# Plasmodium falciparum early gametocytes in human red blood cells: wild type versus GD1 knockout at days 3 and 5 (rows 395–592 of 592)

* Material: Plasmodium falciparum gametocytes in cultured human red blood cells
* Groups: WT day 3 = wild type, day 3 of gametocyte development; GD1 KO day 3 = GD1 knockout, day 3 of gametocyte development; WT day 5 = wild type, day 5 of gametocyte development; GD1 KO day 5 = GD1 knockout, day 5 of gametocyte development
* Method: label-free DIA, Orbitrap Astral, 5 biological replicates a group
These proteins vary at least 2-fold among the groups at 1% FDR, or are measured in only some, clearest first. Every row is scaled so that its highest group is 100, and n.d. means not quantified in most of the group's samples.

* PF3D7_1024300 (ATP synthase-associated protein, putative): WT day 3 = 47, GD1 KO day 3 = 34, WT day 5 = 100, GD1 KO day 5 = 50
* PF3D7_0928000.1 (Cytochrome c oxidase subunit 6B, putative): WT day 3 = 56, GD1 KO day 3 = 39, WT day 5 = 100, GD1 KO day 5 = 57
* PF3D7_1360000 (ATP synthase-associated protein, putative): WT day 3 = 64, GD1 KO day 3 = 48, WT day 5 = 100, GD1 KO day 5 = 51
* PF3D7_1403200 (Uncharacterized protein): WT day 3 = 31, GD1 KO day 3 = 40, WT day 5 = 100, GD1 KO day 5 = 50
* PF3D7_0322200 (Uncharacterized protein): WT day 3 = 50, GD1 KO day 3 = 38, WT day 5 = 100, GD1 KO day 5 = 91
* PF3D7_0110700 (Chromatin assembly factor 1 protein WD40 domain, putative): WT day 3 = 53, GD1 KO day 3 = 44, WT day 5 = 100, GD1 KO day 5 = 75
* PF3D7_1132900 (Glycine cleavage system H protein): WT day 3 = 49, GD1 KO day 3 = 75, WT day 5 = 70, GD1 KO day 5 = 100
* PF3D7_0924500 (Uncharacterized protein): WT day 3 = 50, GD1 KO day 3 = 41, WT day 5 = 100, GD1 KO day 5 = 53
* PF3D7_1461700 (Uncharacterized protein): WT day 3 = 54, GD1 KO day 3 = 100, WT day 5 = 24, GD1 KO day 5 = 84
* PF3D7_1117000 (Major facilitator superfamily domain-containing protein): WT day 3 = 46, GD1 KO day 3 = 43, WT day 5 = 100, GD1 KO day 5 = 86
* UTP11 (Probable U3 small nucleolar RNA-associated protein 11): WT day 3 = 83, GD1 KO day 3 = 100, WT day 5 = 50, GD1 KO day 5 = 69
* PF3D7_0708700 (Cg8 protein): WT day 3 = 63, GD1 KO day 3 = 49, WT day 5 = 100, GD1 KO day 5 = 56
* PF3D7_1002600 (Uncharacterized protein): WT day 3 = 67, GD1 KO day 3 = 100, WT day 5 = 22, GD1 KO day 5 = 41
* PF3D7_1319700 (Protein phosphatase PP2A regulatory subunit A, putative): WT day 3 = 81, GD1 KO day 3 = 37, WT day 5 = 100, GD1 KO day 5 = 59
* PF3D7_1228300 (non-specific serine/threonine protein kinase): WT day 3 = 58, GD1 KO day 3 = 61, WT day 5 = 100, GD1 KO day 5 = 48
* PF3D7_1118900 (Uncharacterized protein): WT day 3 = 62, GD1 KO day 3 = 18, WT day 5 = 100, GD1 KO day 5 = 60
* PF3D7_0409200 (DDB1- and CUL4-associated factor 13): WT day 3 = 64, GD1 KO day 3 = 100, WT day 5 = 42, GD1 KO day 5 = 63
* PF3D7_0925500 (Thioredoxin-like protein 2): WT day 3 = 44, GD1 KO day 3 = 58, WT day 5 = 68, GD1 KO day 5 = 100
* PF3D7_0625700 (Uncharacterized protein): WT day 3 = 41, GD1 KO day 3 = 35, WT day 5 = 100, GD1 KO day 5 = 51
* PF3D7_1023000 (Uncharacterized protein): WT day 3 = 58, GD1 KO day 3 = 45, WT day 5 = 100, GD1 KO day 5 = 71
* PF3D7_1319200 (Uncharacterized protein): WT day 3 = 63, GD1 KO day 3 = 40, WT day 5 = 100, GD1 KO day 5 = 59
* PF3D7_0612400 (Uncharacterized protein): WT day 3 = 69, GD1 KO day 3 = 35, WT day 5 = 100, GD1 KO day 5 = 38
* PF3D7_1446600 (Centrin-2): WT day 3 = 67, GD1 KO day 3 = 49, WT day 5 = 100, GD1 KO day 5 = 70
* PF3D7_0825400 (ATP synthase-associated protein, putative): WT day 3 = 68, GD1 KO day 3 = 50, WT day 5 = 100, GD1 KO day 5 = 51
* PF3D7_1440800 (Major facilitator superfamily domain-containing protein, putative): WT day 3 = 44, GD1 KO day 3 = 100, WT day 5 = 41, GD1 KO day 5 = 68
* PF3D7_0528900 (Uncharacterized protein): WT day 3 = 62, GD1 KO day 3 = 21, WT day 5 = 18, GD1 KO day 5 = 100
* MAL7P1.162 (Dynein heavy chain-like protein 1): WT day 3 = 77, GD1 KO day 3 = 49, WT day 5 = 100, GD1 KO day 5 = 48
* PF3D7_0917200 (Uncharacterized protein): WT day 3 = 60, GD1 KO day 3 = 30, WT day 5 = 93, GD1 KO day 5 = 100
* PF3D7_1143600 (Uncharacterized protein): WT day 3 = 81, GD1 KO day 3 = 43, WT day 5 = 100, GD1 KO day 5 = 66
* PF3D7_0715900 (Cation diffusion facilitator family protein, putative): WT day 3 = 41, GD1 KO day 3 = 62, WT day 5 = 55, GD1 KO day 5 = 100
* PF3D7_0719100 (ATP synthase F0 subunit a-like protein, putative): WT day 3 = 44, GD1 KO day 3 = 41, WT day 5 = 100, GD1 KO day 5 = 49
* PF3D7_1341500 (Inner membrane complex suture component, putative): WT day 3 = 56, GD1 KO day 3 = 89, WT day 5 = 46, GD1 KO day 5 = 100
* PF3D7_0936800 (Plasmodium RESA N-terminal domain-containing protein): WT day 3 = 100, GD1 KO day 3 = 78, WT day 5 = 93, GD1 KO day 5 = 49
* PF3D7_0423000 (Uncharacterized protein): WT day 3 = 50, GD1 KO day 3 = 100, WT day 5 = 49, GD1 KO day 5 = 90
* PF3D7_0725100 (Uncharacterized protein): WT day 3 = 71, GD1 KO day 3 = 100, WT day 5 = 49, GD1 KO day 5 = 71
* PF3D7_1325900 (Uncharacterized protein): WT day 3 = 47, GD1 KO day 3 = 71, WT day 5 = 73, GD1 KO day 5 = 100
* PF3D7_0305100 (Uncharacterized protein): WT day 3 = 72, GD1 KO day 3 = 55, WT day 5 = 100, GD1 KO day 5 = 49
* PF3D7_1006600 (Phosducin-like protein 3, putative): WT day 3 = 46, GD1 KO day 3 = 61, WT day 5 = 69, GD1 KO day 5 = 100
* PF3D7_1471600 (Uncharacterized protein): WT day 3 = 89, GD1 KO day 3 = 37, WT day 5 = 100, GD1 KO day 5 = 34
* PF3D7_1215300 (10 kDa chaperonin): WT day 3 = 47, GD1 KO day 3 = 67, WT day 5 = 86, GD1 KO day 5 = 100
* PF3D7_1112900 (Uncharacterized protein): WT day 3 = 39, GD1 KO day 3 = n.d., WT day 5 = 100, GD1 KO day 5 = 24
* COQ4 (Ubiquinone biosynthesis protein COQ4 homolog, mitochondrial): WT day 3 = 62, GD1 KO day 3 = 50, WT day 5 = 100, GD1 KO day 5 = 61
* PF3D7_1102300 (Uncharacterized protein): WT day 3 = 39, GD1 KO day 3 = 27, WT day 5 = 100, GD1 KO day 5 = 86
* PF3D7_0801600 (Uncharacterized protein): WT day 3 = 64, GD1 KO day 3 = 42, WT day 5 = 100, GD1 KO day 5 = 39
* PF3D7_1115900 (Palmitoyltransferase): WT day 3 = 41, GD1 KO day 3 = 38, WT day 5 = 100, GD1 KO day 5 = 71
* PF3D7_0605300 (Aurora kinase): WT day 3 = 64, GD1 KO day 3 = 43, WT day 5 = 100, GD1 KO day 5 = 39
* PF3D7_0920400 (Uncharacterized protein): WT day 3 = 62, GD1 KO day 3 = 100, WT day 5 = 50, GD1 KO day 5 = 92
* PF3D7_1401900 (Leucine-rich repeat protein): WT day 3 = n.d., GD1 KO day 3 = n.d., WT day 5 = 100, GD1 KO day 5 = 16
* PF3D7_0827100 (Translation initiation factor IF-2, putative): WT day 3 = 77, GD1 KO day 3 = 55, WT day 5 = 100, GD1 KO day 5 = 49
* PF14_0089 (Uncharacterized protein PF3D7_1409200): WT day 3 = 49, GD1 KO day 3 = 67, WT day 5 = 100, GD1 KO day 5 = 95
* PF3D7_1118000 (Uncharacterized protein): WT day 3 = 47, GD1 KO day 3 = 59, WT day 5 = 74, GD1 KO day 5 = 100
* PF3D7_1328000 (Inner centromere protein ARK-binding domain-containing protein): WT day 3 = 65, GD1 KO day 3 = 49, WT day 5 = 100, GD1 KO day 5 = 53
* PF3D7_1365500 (Aminomethyltransferase, mitochondrial, putative): WT day 3 = 42, GD1 KO day 3 = 68, WT day 5 = 94, GD1 KO day 5 = 100
* PF3D7_1476600 (Uncharacterized protein): WT day 3 = 82, GD1 KO day 3 = 100, WT day 5 = 49, GD1 KO day 5 = 79
* PF3D7_1317700 (Uncharacterized protein): WT day 3 = 75, GD1 KO day 3 = 100, WT day 5 = 47, GD1 KO day 5 = 71
* PF10_0343 (S-antigen protein): WT day 3 = 47, GD1 KO day 3 = 44, WT day 5 = 88, GD1 KO day 5 = 100
* PF3D7_0728300 (Uncharacterized protein): WT day 3 = 69, GD1 KO day 3 = 42, WT day 5 = 100, GD1 KO day 5 = 49
* PF3D7_0300900 (Stevor-like): WT day 3 = 100, GD1 KO day 3 = 85, WT day 5 = 75, GD1 KO day 5 = 47
* PF3D7_1015800 (Ribonucleoside-diphosphate reductase small chain, putative): WT day 3 = 50, GD1 KO day 3 = 56, WT day 5 = 69, GD1 KO day 5 = 100
* PF3D7_1036800 (Acetyl-CoA transporter, putative): WT day 3 = 49, GD1 KO day 3 = 60, WT day 5 = 100, GD1 KO day 5 = 77
* PF3D7_1250200 (CSC1-like protein, putative): WT day 3 = 68, GD1 KO day 3 = 49, WT day 5 = 100, GD1 KO day 5 = 63
* PF3D7_0620100 (ATP synthase-associated protein, putative): WT day 3 = 65, GD1 KO day 3 = 44, WT day 5 = 100, GD1 KO day 5 = 49
* PF52 (Sporozoite surface protein P36p): WT day 3 = 34, GD1 KO day 3 = 26, WT day 5 = 100, GD1 KO day 5 = 46
* PF3D7_1112600 (ATPase, putative): WT day 3 = 48, GD1 KO day 3 = 100, WT day 5 = 43, GD1 KO day 5 = 84
* PF3D7_1362000 (Cytochrome c oxidase subunit ApiCOX24, putative): WT day 3 = 43, GD1 KO day 3 = 27, WT day 5 = 100, GD1 KO day 5 = 42
* PF3D7_1415700 (serine C-palmitoyltransferase): WT day 3 = 57, GD1 KO day 3 = 47, WT day 5 = 100, GD1 KO day 5 = 54
* PF3D7_0825800 (PH domain-containing protein): WT day 3 = 55, GD1 KO day 3 = 73, WT day 5 = 40, GD1 KO day 5 = 100
* PF3D7_0310400 (N-acetylgalactosaminide beta-1,3-galactosyltransferase): WT day 3 = 49, GD1 KO day 3 = 75, WT day 5 = 94, GD1 KO day 5 = 100
* PF3D7_1430000 (Ion transport domain-containing protein): WT day 3 = 100, GD1 KO day 3 = 69, WT day 5 = 66, GD1 KO day 5 = 34
* PF3D7_1014200 (Male gamete fusion factor HAP2, putative): WT day 3 = 34, GD1 KO day 3 = 37, WT day 5 = 100, GD1 KO day 5 = 79
* PF3D7_0107400 (ATP synthase-associated protein, putative): WT day 3 = 60, GD1 KO day 3 = 39, WT day 5 = 100, GD1 KO day 5 = 57
* PF3D7_1334300 (MSP7-like protein): WT day 3 = 20, GD1 KO day 3 = 50, WT day 5 = 34, GD1 KO day 5 = 100
* PF3D7_1034100 (Uncharacterized protein): WT day 3 = 26, GD1 KO day 3 = 35, WT day 5 = 31, GD1 KO day 5 = 100
* PF3D7_1121300 (Tyrosine kinase-like protein): WT day 3 = 98, GD1 KO day 3 = 43, WT day 5 = 100, GD1 KO day 5 = 46
* PF3D7_1423000 (Nucleolar GTP-binding protein 2): WT day 3 = 73, GD1 KO day 3 = 100, WT day 5 = 41, GD1 KO day 5 = 47
* PF3D7_1114800 (Glycerol-3-phosphate dehydrogenase [NAD(+)]): WT day 3 = 45, GD1 KO day 3 = 90, WT day 5 = 50, GD1 KO day 5 = 100
* PF3D7_0211300 (Ubiquinol-cytochrome-c reductase complex assembly factor 1, putative): WT day 3 = 100, GD1 KO day 3 = 76, WT day 5 = 98, GD1 KO day 5 = 46
* PF3D7_1322000 (Nucleoside-diphosphatase, putative): WT day 3 = 49, GD1 KO day 3 = 70, WT day 5 = 69, GD1 KO day 5 = 100
* PF3D7_1307100 (U3 small nucleolar RNA-associated protein 6, putative): WT day 3 = 83, GD1 KO day 3 = 100, WT day 5 = 49, GD1 KO day 5 = 68
* K2 (Potassium channel K2): WT day 3 = 71, GD1 KO day 3 = n.d., WT day 5 = 100, GD1 KO day 5 = 38
* PF3D7_1206900 (Uncharacterized protein): WT day 3 = 54, GD1 KO day 3 = 37, WT day 5 = 100, GD1 KO day 5 = 49
* PF3D7_1136800 (DnaJ protein, putative): WT day 3 = 49, GD1 KO day 3 = 98, WT day 5 = 52, GD1 KO day 5 = 100
* PF3D7_0935400 (Gametocyte development protein 1): WT day 3 = 48, GD1 KO day 3 = 100, WT day 5 = 51, GD1 KO day 5 = 82
* PF3D7_1436000 (Glucose-6-phosphate isomerase): WT day 3 = 63, GD1 KO day 3 = 100, WT day 5 = 47, GD1 KO day 5 = 44
* PF3D7_1221400 (Inner membrane complex protein 1h, putative): WT day 3 = 45, GD1 KO day 3 = 27, WT day 5 = 98, GD1 KO day 5 = 100
* PF3D7_0625500 (Uncharacterized protein): WT day 3 = 32, GD1 KO day 3 = 100, WT day 5 = 85, GD1 KO day 5 = 100
* PF3D7_1016600 (Plasmodium RESA N-terminal domain-containing protein): WT day 3 = 44, GD1 KO day 3 = 100, WT day 5 = 53, GD1 KO day 5 = 89
* PF3D7_1333500 (Uncharacterized protein): WT day 3 = 100, GD1 KO day 3 = 85, WT day 5 = 81, GD1 KO day 5 = 48
* PF3D7_1214600 (Adrenodoxin-type ferredoxin, putative): WT day 3 = 33, GD1 KO day 3 = 60, WT day 5 = 82, GD1 KO day 5 = 100
* PF3D7_0114000 (Exported protein family 1): WT day 3 = 85, GD1 KO day 3 = 48, WT day 5 = 100, GD1 KO day 5 = 67
* PF3D7_0827700 (Magnesium transporter, putative): WT day 3 = 35, GD1 KO day 3 = n.d., WT day 5 = 100, GD1 KO day 5 = 42
* PF3D7_1108800 (Uncharacterized protein): WT day 3 = 46, GD1 KO day 3 = 39, WT day 5 = 100, GD1 KO day 5 = 59
* PF3D7_0815300 (FAD-dependent monooxygenase, putative): WT day 3 = 59, GD1 KO day 3 = 49, WT day 5 = 100, GD1 KO day 5 = 70
* PF3D7_0526300 (WD repeat-containing protein 55, putative): WT day 3 = 100, GD1 KO day 3 = 100, WT day 5 = 67, GD1 KO day 5 = 48
* PF3D7_0506300 (Uncharacterized protein): WT day 3 = n.d., GD1 KO day 3 = n.d., WT day 5 = 29, GD1 KO day 5 = 100
* PF3D7_0207900 (Serine repeat antigen 2): WT day 3 = 48, GD1 KO day 3 = 90, WT day 5 = 47, GD1 KO day 5 = 100
* PF3D7_0706600 (Uncharacterized protein): WT day 3 = 36, GD1 KO day 3 = 39, WT day 5 = 100, GD1 KO day 5 = 37
* PF3D7_1250000 (rRNA-processing protein FCF2, putative): WT day 3 = 97, GD1 KO day 3 = 100, WT day 5 = 46, GD1 KO day 5 = 68
* PF3D7_1468400 (Zinc finger protein, putative): WT day 3 = 100, GD1 KO day 3 = 61, WT day 5 = 42, GD1 KO day 5 = 43
* PF3D7_0822500 (Dynein axonemal light chain 1): WT day 3 = 46, GD1 KO day 3 = n.d., WT day 5 = 100, GD1 KO day 5 = 31
* PF3D7_1348000 (Uncharacterized protein): WT day 3 = 56, GD1 KO day 3 = 50, WT day 5 = 100, GD1 KO day 5 = 40
* PF3D7_0319800 (Uncharacterized protein): WT day 3 = 100, GD1 KO day 3 = 31, WT day 5 = 68, GD1 KO day 5 = 38
* PF3D7_0515400 (Uncharacterized protein): WT day 3 = 66, GD1 KO day 3 = 35, WT day 5 = 100, GD1 KO day 5 = 52
* PF3D7_1448900 (Uncharacterized protein): WT day 3 = 70, GD1 KO day 3 = 48, WT day 5 = 100, GD1 KO day 5 = 49
* PF3D7_1323700 (Glideosome associated protein with multiple membrane spans 1): WT day 3 = 65, GD1 KO day 3 = 41, WT day 5 = 100, GD1 KO day 5 = 61
* PF3D7_1132500 (Amino acid transporter, putative): WT day 3 = 100, GD1 KO day 3 = 96, WT day 5 = 43, GD1 KO day 5 = 44
* PF3D7_0810400 (Aquaporin, putative): WT day 3 = 82, GD1 KO day 3 = 100, WT day 5 = 46, GD1 KO day 5 = 85
* PF3D7_0826200 (Alpha/beta hydrolase, putative): WT day 3 = 61, GD1 KO day 3 = 39, WT day 5 = 100, GD1 KO day 5 = 36
* PF3D7_1229700 (Uncharacterized protein): WT day 3 = 56, GD1 KO day 3 = 49, WT day 5 = 100, GD1 KO day 5 = 51
* PF3D7_0303900 (Phosphatidylethanolamine-binding protein, putative): WT day 3 = 46, GD1 KO day 3 = 32, WT day 5 = 72, GD1 KO day 5 = 100
* PF11_0455 (Coiled-coil domain-containing protein PF3D7_1144200): WT day 3 = 61, GD1 KO day 3 = 35, WT day 5 = 100, GD1 KO day 5 = 54
* PF3D7_0622600 (Cytochrome b-c1 complex subunit 9, putative): WT day 3 = 69, GD1 KO day 3 = 49, WT day 5 = 100, GD1 KO day 5 = 60
* PF3D7_0920100 (Chaperone, putative): WT day 3 = 41, GD1 KO day 3 = 57, WT day 5 = 80, GD1 KO day 5 = 100
* PF3D7_0903800 (LCCL domain-containing protein): WT day 3 = 63, GD1 KO day 3 = 49, WT day 5 = 51, GD1 KO day 5 = 100
* PF3D7_0623500 (Superoxide dismutase [Fe]): WT day 3 = 48, GD1 KO day 3 = 64, WT day 5 = 62, GD1 KO day 5 = 100
* PF3D7_1106500 (Uncharacterized protein): WT day 3 = 64, GD1 KO day 3 = 100, WT day 5 = 45, GD1 KO day 5 = 75
* PF3D7_0217400 (Uncharacterized protein): WT day 3 = 100, GD1 KO day 3 = 78, WT day 5 = 84, GD1 KO day 5 = 48
* PF3D7_1035100 (Merozoite surface protein 6): WT day 3 = 41, GD1 KO day 3 = 57, WT day 5 = 49, GD1 KO day 5 = 100
* PF3D7_0936200 (Plasmodium RESA N-terminal domain-containing protein): WT day 3 = 52, GD1 KO day 3 = 50, WT day 5 = 81, GD1 KO day 5 = 100
* PF3D7_0604900 (Uncharacterized protein): WT day 3 = 81, GD1 KO day 3 = 55, WT day 5 = 100, GD1 KO day 5 = 40
* PF3D7_1436500 (GTP-binding protein, putative): WT day 3 = 69, GD1 KO day 3 = 43, WT day 5 = 100, GD1 KO day 5 = 39
* PF3D7_1303600 (Uncharacterized protein): WT day 3 = 100, GD1 KO day 3 = 82, WT day 5 = 74, GD1 KO day 5 = 50
* PF3D7_0208600 (Ribosome-recycling factor): WT day 3 = 41, GD1 KO day 3 = 88, WT day 5 = 54, GD1 KO day 5 = 100
* PF3D7_0926000 (Protein kinase, putative): WT day 3 = 68, GD1 KO day 3 = 54, WT day 5 = 100, GD1 KO day 5 = 46
* PF3D7_1450800 (Uncharacterized protein): WT day 3 = 71, GD1 KO day 3 = 59, WT day 5 = 100, GD1 KO day 5 = 46
* PF3D7_1224700 (Uncharacterized protein): WT day 3 = 54, GD1 KO day 3 = 100, WT day 5 = 49, GD1 KO day 5 = 85
* PF3D7_1006000 (IMP1-like protein, putative): WT day 3 = 43, GD1 KO day 3 = 37, WT day 5 = 100, GD1 KO day 5 = 51
* PF3D7_1215600 (Succinate dehydrogenase assembly factor 4, mitochondrial): WT day 3 = 57, GD1 KO day 3 = 28, WT day 5 = 33, GD1 KO day 5 = 100
* PF3D7_1147700 (ATP synthase subunit delta, mitochondrial, putative): WT day 3 = 83, GD1 KO day 3 = 34, WT day 5 = 100, GD1 KO day 5 = 59
* PF3D7_0812900 (Uncharacterized protein): WT day 3 = 37, GD1 KO day 3 = 49, WT day 5 = 100, GD1 KO day 5 = 36
* PF3D7_1013000 (RING-type E3 ubiquitin transferase): WT day 3 = 67, GD1 KO day 3 = 45, WT day 5 = 100, GD1 KO day 5 = 51
* PF3D7_1137900 (Uncharacterized protein): WT day 3 = 49, GD1 KO day 3 = 45, WT day 5 = 100, GD1 KO day 5 = 56
* PF3D7_1027200 (Mitochondrial ribosomal protein S22, putative): WT day 3 = 75, GD1 KO day 3 = 67, WT day 5 = 100, GD1 KO day 5 = 49
* PF3D7_1246000 (Uncharacterized protein): WT day 3 = 63, GD1 KO day 3 = 45, WT day 5 = 100, GD1 KO day 5 = 85
* PF3D7_1012500 (Phosphoglucomutase, putative): WT day 3 = 50, GD1 KO day 3 = 72, WT day 5 = 77, GD1 KO day 5 = 100
* PF3D7_0601200 (Pfmc-2TM Maurer's cleft two transmembrane protein): WT day 3 = 35, GD1 KO day 3 = 100, WT day 5 = 65, GD1 KO day 5 = 93
* PF3D7_0529100 (Thioredoxin-like protein, putative): WT day 3 = 41, GD1 KO day 3 = 76, WT day 5 = 38, GD1 KO day 5 = 100
* PF3D7_0809250 (Uncharacterized protein): WT day 3 = 86, GD1 KO day 3 = 54, WT day 5 = 100, GD1 KO day 5 = 50
* PF3D7_0719500 (LEM3/CDC50 family protein, putative): WT day 3 = 53, GD1 KO day 3 = 48, WT day 5 = 100, GD1 KO day 5 = 59
* PF3D7_0109500 (N-acetyltransferase, GNAT family, putative): WT day 3 = 74, GD1 KO day 3 = 100, WT day 5 = 44, GD1 KO day 5 = 46
* PF3D7_1452900 (Uncharacterized protein): WT day 3 = 80, GD1 KO day 3 = 66, WT day 5 = 100, GD1 KO day 5 = 48
* PF3D7_0416300 (DNA helicase MCM9, putative): WT day 3 = 74, GD1 KO day 3 = 100, WT day 5 = 44, GD1 KO day 5 = 73
* PF3D7_1114600 (Uncharacterized protein): WT day 3 = 48, GD1 KO day 3 = 65, WT day 5 = 49, GD1 KO day 5 = 100
* PF3D7_1213500 (Integral membrane protein GPR180, putative): WT day 3 = 100, GD1 KO day 3 = 47, WT day 5 = 97, GD1 KO day 5 = 57
* PF3D7_0925400 (Serine/threonine-protein phosphatase): WT day 3 = 75, GD1 KO day 3 = 40, WT day 5 = 100, GD1 KO day 5 = 71
* PF3D7_0216500 (WD repeat-containing protein): WT day 3 = 69, GD1 KO day 3 = 28, WT day 5 = 100, GD1 KO day 5 = 47
* PF3D7_1120800 (DUF4536 domain-containing protein): WT day 3 = 46, GD1 KO day 3 = 68, WT day 5 = 70, GD1 KO day 5 = 100
* PF3D7_1340500 (DIX domain-containing protein): WT day 3 = 79, GD1 KO day 3 = 53, WT day 5 = 100, GD1 KO day 5 = 45
* PF3D7_1033900 (Ubiquitin-conjugating enzyme E2, putative): WT day 3 = 54, GD1 KO day 3 = 42, WT day 5 = 54, GD1 KO day 5 = 100
* PF3D7_0618600 (Rhomboid-like protease): WT day 3 = 41, GD1 KO day 3 = 88, WT day 5 = 63, GD1 KO day 5 = 100
* PF3D7_0814100 (Uncharacterized protein): WT day 3 = 100, GD1 KO day 3 = 95, WT day 5 = 45, GD1 KO day 5 = 38
* PF3D7_0819400 (Perforin-like protein 4): WT day 3 = 47, GD1 KO day 3 = 46, WT day 5 = 43, GD1 KO day 5 = 100
* PF3D7_1205200 (HAD domain ookinete protein, putative): WT day 3 = 100, GD1 KO day 3 = 35, WT day 5 = 40, GD1 KO day 5 = 34
* PF3D7_1441300 (Serine/threonine protein kinase, putative): WT day 3 = 100, GD1 KO day 3 = 48, WT day 5 = 75, GD1 KO day 5 = 43
* PF3D7_1037900 (Uncharacterized protein): WT day 3 = 44, GD1 KO day 3 = 45, WT day 5 = 100, GD1 KO day 5 = 33
* PF3D7_0307900 (Uncharacterized protein): WT day 3 = 71, GD1 KO day 3 = 50, WT day 5 = 100, GD1 KO day 5 = 47
* PF3D7_1119700 (Uncharacterized protein): WT day 3 = 100, GD1 KO day 3 = 90, WT day 5 = 47, GD1 KO day 5 = 58
* PF3D7_1102900 (Plasmodium RESA N-terminal domain-containing protein): WT day 3 = 100, GD1 KO day 3 = 85, WT day 5 = 46, GD1 KO day 5 = 47
* PF3D7_0820100 (RNA-binding protein, putative): WT day 3 = 89, GD1 KO day 3 = 100, WT day 5 = 40, GD1 KO day 5 = 64
* PF3D7_0313200 (Uncharacterized protein): WT day 3 = 100, GD1 KO day 3 = 52, WT day 5 = 65, GD1 KO day 5 = 46
* PF3D7_1439200 (Uncharacterized protein): WT day 3 = 61, GD1 KO day 3 = 59, WT day 5 = 100, GD1 KO day 5 = 48
* PF3D7_0527400 (Uncharacterized protein): WT day 3 = 93, GD1 KO day 3 = 68, WT day 5 = 100, GD1 KO day 5 = 38
* PF3D7_1108300 (4a-hydroxytetrahydrobiopterin dehydratase): WT day 3 = 47, GD1 KO day 3 = 59, WT day 5 = 99, GD1 KO day 5 = 100
* PF3D7_0933400 (Uncharacterized protein): WT day 3 = 100, GD1 KO day 3 = 46, WT day 5 = 36, GD1 KO day 5 = 39
* PF3D7_1477100 (Uncharacterized protein): WT day 3 = 90, GD1 KO day 3 = 100, WT day 5 = 59, GD1 KO day 5 = 37
* PF3D7_1137200 (Apical exonemal protein): WT day 3 = 100, GD1 KO day 3 = 34, WT day 5 = 59, GD1 KO day 5 = 70
* PF3D7_1357600 (Uncharacterized protein): WT day 3 = 87, GD1 KO day 3 = 63, WT day 5 = 100, GD1 KO day 5 = 49
* PF3D7_0425500 (Stevor): WT day 3 = 58, GD1 KO day 3 = 100, WT day 5 = 46, GD1 KO day 5 = 42
* PF3D7_0934400 (AP2 domain transcription factor, putative): WT day 3 = 78, GD1 KO day 3 = 49, WT day 5 = 100, GD1 KO day 5 = 49
* PF3D7_0628500 (Uncharacterized protein): WT day 3 = 92, GD1 KO day 3 = 82, WT day 5 = 100, GD1 KO day 5 = 46
* PF3D7_1203100 (Uncharacterized protein): WT day 3 = 89, GD1 KO day 3 = 57, WT day 5 = 100, GD1 KO day 5 = 50
* PF3D7_1413300 (Uncharacterized protein): WT day 3 = 100, GD1 KO day 3 = 58, WT day 5 = 66, GD1 KO day 5 = 44
* PF3D7_0532600 (Uncharacterized protein): WT day 3 = 61, GD1 KO day 3 = 100, WT day 5 = 48, GD1 KO day 5 = 70
* PF3D7_1323000 (3-hydroxyacyl-[acyl-carrier-protein] dehydratase): WT day 3 = 40, GD1 KO day 3 = 69, WT day 5 = 52, GD1 KO day 5 = 100
* PF3D7_1228200 (Uncharacterized protein): WT day 3 = 100, GD1 KO day 3 = 100, WT day 5 = 70, GD1 KO day 5 = 49
* PF3D7_0414700 (GTP-binding protein, putative): WT day 3 = 54, GD1 KO day 3 = 100, WT day 5 = 48, GD1 KO day 5 = 55
* PF3D7_1446400 (Pyruvate dehydrogenase E1 component subunit beta): WT day 3 = 63, GD1 KO day 3 = 92, WT day 5 = 40, GD1 KO day 5 = 100
* PF3D7_1431800 (Apyrase, putative): WT day 3 = 60, GD1 KO day 3 = 52, WT day 5 = 100, GD1 KO day 5 = 44
* PF3D7_1475000 (Mediator of RNA polymerase II transcription subunit 31): WT day 3 = 42, GD1 KO day 3 = 54, WT day 5 = 100, GD1 KO day 5 = 44
* PF3D7_1423500 (Uncharacterized protein): WT day 3 = 80, GD1 KO day 3 = 47, WT day 5 = 100, GD1 KO day 5 = 64
* PF3D7_0211600 (UDP-N-acetylglucosamine transferase subunit ALG14): WT day 3 = 59, GD1 KO day 3 = 92, WT day 5 = 49, GD1 KO day 5 = 100
* PF3D7_0911400 (NAA35-like N-terminal domain-containing protein): WT day 3 = 93, GD1 KO day 3 = 100, WT day 5 = 54, GD1 KO day 5 = 48
* PF3D7_0720900 (Tetratricopeptide repeat protein, putative): WT day 3 = 50, GD1 KO day 3 = 51, WT day 5 = 75, GD1 KO day 5 = 100
* PF3D7_0103800 (Actin-related protein): WT day 3 = 48, GD1 KO day 3 = n.d., WT day 5 = 100, GD1 KO day 5 = 44
* PF3D7_1001500 (Early transcribed membrane protein 10.1): WT day 3 = 88, GD1 KO day 3 = 82, WT day 5 = 49, GD1 KO day 5 = 100
* PF3D7_0112900 (Uncharacterized protein): WT day 3 = 100, GD1 KO day 3 = 44, WT day 5 = 70, GD1 KO day 5 = 48
* PF3D7_1442800 (Elongation factor Ts, mitochondrial): WT day 3 = 46, GD1 KO day 3 = 73, WT day 5 = 90, GD1 KO day 5 = 100
* PF3D7_0621000 (RNA polymerase sigma-70 region 3 domain-containing protein): WT day 3 = 100, GD1 KO day 3 = 63, WT day 5 = 46, GD1 KO day 5 = 47
* PF3D7_1252800 (Plasmodium RESA N-terminal domain-containing protein): WT day 3 = 48, GD1 KO day 3 = 100, WT day 5 = 56, GD1 KO day 5 = 77
* PF3D7_0727600 (Uncharacterized protein): WT day 3 = 73, GD1 KO day 3 = 100, WT day 5 = 44, GD1 KO day 5 = 65
* PF3D7_1142000 (Heptatricopeptide repeat-containing protein, putative): WT day 3 = 100, GD1 KO day 3 = 82, WT day 5 = 100, GD1 KO day 5 = 47
* PF3D7_1212200 (RAP domain-containing protein): WT day 3 = 100, GD1 KO day 3 = 97, WT day 5 = 61, GD1 KO day 5 = 49
* PF3D7_1243000 (Syntaxin, Qa-SNARE family): WT day 3 = 47, GD1 KO day 3 = 70, WT day 5 = 84, GD1 KO day 5 = 100
* PF3D7_1020300 (Cytoplasmic dynein intermediate chain, putative): WT day 3 = 47, GD1 KO day 3 = n.d., WT day 5 = 100, GD1 KO day 5 = 70
* PF3D7_0606900 (Glutaredoxin-like protein): WT day 3 = 67, GD1 KO day 3 = 50, WT day 5 = 69, GD1 KO day 5 = 100
* PFD0725c (ATPase ASNA1 homolog): WT day 3 = 53, GD1 KO day 3 = 47, WT day 5 = 73, GD1 KO day 5 = 100
* PF3D7_1474200 (Uncharacterized protein): WT day 3 = 46, GD1 KO day 3 = 100, WT day 5 = 79, GD1 KO day 5 = 54
* PF3D7_1225300 (PIN domain-containing protein): WT day 3 = 69, GD1 KO day 3 = 100, WT day 5 = 50, GD1 KO day 5 = 91